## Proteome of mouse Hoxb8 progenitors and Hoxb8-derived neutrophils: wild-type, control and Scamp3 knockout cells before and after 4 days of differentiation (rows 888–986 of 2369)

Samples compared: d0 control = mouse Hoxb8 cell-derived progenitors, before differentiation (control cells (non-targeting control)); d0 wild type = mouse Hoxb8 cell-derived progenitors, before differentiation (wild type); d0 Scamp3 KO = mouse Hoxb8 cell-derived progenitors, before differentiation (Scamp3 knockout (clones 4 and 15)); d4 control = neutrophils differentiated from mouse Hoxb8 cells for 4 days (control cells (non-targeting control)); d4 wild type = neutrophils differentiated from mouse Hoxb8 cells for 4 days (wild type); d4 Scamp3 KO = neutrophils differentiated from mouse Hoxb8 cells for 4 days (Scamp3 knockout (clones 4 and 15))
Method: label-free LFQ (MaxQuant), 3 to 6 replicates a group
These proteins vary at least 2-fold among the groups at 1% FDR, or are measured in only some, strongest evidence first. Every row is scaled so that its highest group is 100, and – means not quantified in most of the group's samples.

| gene name | accession | d0 control | d0 wild type | d0 Scamp3 KO | d4 control | d4 wild type | d4 Scamp3 KO |
| --- | --- | --- | --- | --- | --- | --- | --- |
| Mrpl43 | Q99N89 | 100 | 92 | 81 | 28 | 24 | 52 |
| Tsnax | Q9QZE7 | 99 | 100 | 72 | 24 | 33 | 18 |
| Gripap1 | Q8VD04 | 25 | 30 | 28 | 91 | 100 | 70 |
| Rpl18a | P62717 | 94 | 100 | 91 | 46 | 34 | 45 |
| Sgta | Q8BJU0 | 85 | 100 | 88 | 41 | 46 | 32 |
| Rpa2 | Q62193 | 97 | 100 | 93 | 30 | 41 | 35 |
| Vps35 | Q9EQH3 | 35 | 48 | 38 | 66 | 100 | 64 |
| Lig3 | P97386 | 100 | 98 | 93 | 24 | 21 | 43 |
| Gspt1 | Q8R050 | 95 | 100 | 97 | 39 | 47 | 38 |
| Srpk1 | O70551 | 100 | 79 | 88 | 32 | 39 | 43 |
| Kif15 | Q6P9L6 | 91 | 73 | 100 | 41 | 18 | 51 |
| Mgat1 | P27808 | 36 | 30 | 28 | 100 | 70 | 99 |
| Dock10 | Q8BZN6 | 100 | 79 | 70 | 46 | 23 | 39 |
| Taldo1 | Q93092 | 31 | 38 | 32 | 82 | 100 | 87 |
| Dhx30 | Q99PU8 | 100 | 99 | 91 | 36 | 23 | 47 |
| Rtf1 | A2AQ19 | 99 | 97 | 100 | 30 | 41 | 28 |
| Rab14 | Q91V41 | 42 | 42 | 40 | 95 | 97 | 100 |
| Far1 | Q922J9 | 31 | 34 | 36 | 65 | 70 | 100 |
| Stx8 | O88983 | 53 | 37 | 44 | 100 | 80 | 100 |
| Ppp3r1 | Q63810 | 14 | 12 | 15 | 100 | 40 | 70 |
| Edf1 | Q9JMG1 | 93 | 84 | 100 | 23 | 58 | 33 |
| Papss2 | O88428 | 100 | 99 | 79 | 41 | 37 | 32 |
| Aurka | P97477 | 65 | 78 | 100 | 38 | 16 | 38 |
| Rps17 | P63276 | 98 | 100 | 91 | 36 | 41 | 38 |
| Nrm | Q8VC65 | 43 | 35 | 31 | 88 | 63 | 100 |
| Agps | Q8C0I1 | 31 | 30 | 34 | 69 | 84 | 100 |
| Lrrfip1 | Q3UZ39 | 35 | 36 | 30 | 100 | 98 | 64 |
| Specc1 | Q5SXY1 | 22 | 27 | 25 | 78 | 100 | 73 |
| Nhlrc3 | Q8CCH2 | 23 | 23 | 27 | 81 | 100 | 85 |
| Pdap1 | Q3UHX2 | 80 | 96 | 100 | 32 | 49 | 30 |
| Aacs | Q9D2R0 | 36 | 39 | 33 | 100 | 82 | 87 |
| Fbl | P35550 | 100 | 95 | 97 | 35 | 43 | 44 |
| Aco1 | P28271 | 95 | 99 | 100 | 46 | 40 | 40 |
| Rps9 | Q6ZWN5 | 88 | 95 | 100 | 40 | 35 | 43 |
| Ehmt2 | Q9Z148 | 100 | 64 | 73 | – | – | 16 |
| Ap2a2 | P17427 | 29 | 41 | 29 | 82 | 100 | 79 |
| Gusb | P12265 | 37 | 49 | 34 | 87 | 100 | 93 |
| Arap3 | Q8R5G7 | 18 | 16 | 14 | 100 | 46 | 64 |
| Picalm | Q7M6Y3 | 30 | 34 | 39 | 100 | 98 | 67 |
| Itm2b | O89051 | 52 | 41 | 33 | 100 | 71 | 54 |
| Palm | Q9Z0P4 | 42 | 42 | 41 | 97 | 100 | 99 |
| Ubxn6 | Q99PL6 | 36 | 29 | 40 | 100 | 80 | 71 |
| Rps2 | P25444 | 100 | 91 | 95 | 39 | 41 | 40 |
| Rpa1 | Q8VEE4 | 80 | 92 | 100 | 37 | 30 | 41 |
| Ndufa13 | Q9ERS2 | 100 | 82 | 88 | 40 | 28 | 60 |
| Shmt1 | P50431 | 65 | 100 | 94 | 45 | 55 | 34 |
| Abr | Q5SSL4 | 34 | 40 | 35 | 87 | 100 | 95 |
| Rps25 | P62852 | 100 | 91 | 97 | 50 | 50 | 39 |
| H2bc12/H2bc4/H2bc9/… | Q8CGP1 | 18 | 20 | 21 | 100 | 48 | 46 |
| Arpc1b | Q9WV32 | 36 | 36 | 30 | 100 | 96 | 67 |
| Hypk | Q9CR41 | 84 | 98 | 100 | 31 | 29 | 17 |
| Eif3j1/Eif3j2 | Q3UGC7 | 89 | 100 | 98 | 39 | 51 | 31 |
| Prp4k | Q61136 | 87 | 100 | 89 | 32 | 45 | 33 |
| Plcb3 | P51432 | 48 | 100 | 49 | 29 | 29 | 21 |
| Rad51 | Q08297 | 98 | 86 | 100 | – | – | 27 |
| Aurkb | O70126 | 63 | 76 | 100 | 39 | 17 | 33 |
| Poldip2 | Q91VA6 | 96 | 100 | 89 | 34 | 30 | 48 |
| Arhgap30 | Q640N3 | 49 | 41 | 27 | 100 | 84 | 71 |
| Myl12a | Q6ZWQ9 | 21 | 25 | 26 | 90 | 100 | 57 |
| Preb | Q9WUQ2 | 32 | 30 | 37 | 66 | 65 | 100 |
| Cstf3 | Q99LI7 | 96 | 94 | 100 | 22 | 51 | 32 |
| Pdcd2 | P46718 | 100 | 60 | 59 | – | 20 | 22 |
| Rnh1 | Q91VI7 | 35 | 39 | 35 | 97 | 100 | 85 |
| Rcsd1 | Q3UZA1 | 39 | 32 | 28 | 100 | 99 | 62 |
| Trmt6 | Q8CE96 | 78 | 100 | 87 | 23 | 29 | 29 |
| Nfam1 | Q8R4V1 | – | – | 15 | – | 56 | 100 |
| Cpox | P36552 | 64 | 56 | 100 | – | – | 26 |
| Poglut2 | Q9JHP7 | 100 | 89 | 90 | 23 | 23 | 32 |
| Vps39 | Q8R5L3 | 37 | 44 | 44 | 91 | 90 | 100 |
| Sf3b6 | P59708 | 100 | 99 | 85 | 47 | 50 | 35 |
| Cct5 | P80316 | 95 | 94 | 100 | 49 | 52 | 40 |
| Trmt112 | Q9DCG9 | 100 | 94 | 93 | 34 | 41 | 39 |
| Nup153 | E9Q3G8 | 100 | 85 | 85 | 26 | 35 | 23 |
| Mrps35 | Q8BJZ4 | 100 | 88 | 82 | 39 | 27 | 55 |
| Wipf1 | Q8K1I7 | 23 | 29 | 27 | 93 | 100 | 73 |
| Cct3 | P80318 | 89 | 93 | 100 | 50 | 50 | 36 |
| Ruvbl1 | P60122 | 87 | 100 | 94 | 45 | 49 | 46 |
| Arl8a | Q8VEH3 | 23 | 24 | 23 | 100 | 63 | 74 |
| Sptlc2 | P97363 | 40 | 31 | 33 | 100 | 51 | 76 |
| Cast | P51125 | 29 | 31 | 30 | 84 | 100 | 71 |
| Mcm4 | P49717 | 100 | 95 | 96 | 55 | 35 | 53 |
| Thop1 | Q8C1A5 | 82 | 100 | 89 | 41 | 57 | 32 |
| Pgm2 | Q7TSV4 | 29 | 45 | 25 | 57 | 100 | 55 |
| Rab35 | Q6PHN9 | 33 | 33 | 39 | 91 | 84 | 100 |
| Efr3a | Q8BG67 | 32 | 23 | 42 | 69 | 56 | 100 |
| Pak2 | Q8CIN4 | 36 | 39 | 37 | 89 | 100 | 78 |
| Pdzd8 | B9EJ80 | 38 | 39 | 38 | 94 | 76 | 100 |
| Xrn2 | Q9DBR1 | 78 | 100 | 89 | 38 | 49 | 38 |
| Exoc2 | Q9D4H1 | 39 | 38 | 43 | 86 | 88 | 100 |
| Osbpl11 | Q8CI95 | 23 | 30 | 26 | 100 | 76 | 58 |
| Tpx2 | A2APB8 | 100 | 80 | 100 | 9 | 46 | 68 |
| Gga1 | Q8R0H9 | 33 | 36 | 37 | 63 | 83 | 100 |
| H6pd | Q8CFX1 | 28 | 44 | 36 | 53 | 100 | 65 |
| Mri1 | Q9CQT1 | 100 | 86 | 93 | 41 | 41 | 26 |
| Mettl16 | Q9CQG2 | 100 | 85 | 81 | 34 | 23 | 36 |
| Eif2s3x/Eif2s3y | Q9Z0N1 | 91 | 95 | 100 | 46 | 43 | 31 |
| Gpr107 | Q8BUV8 | 31 | 30 | 24 | – | 54 | 100 |
| Pcif1 | P59114 | 34 | 35 | 38 | 63 | 85 | 100 |
| Mrpl54 | Q9CPW3 | 100 | 78 | 74 | 45 | 27 | 21 |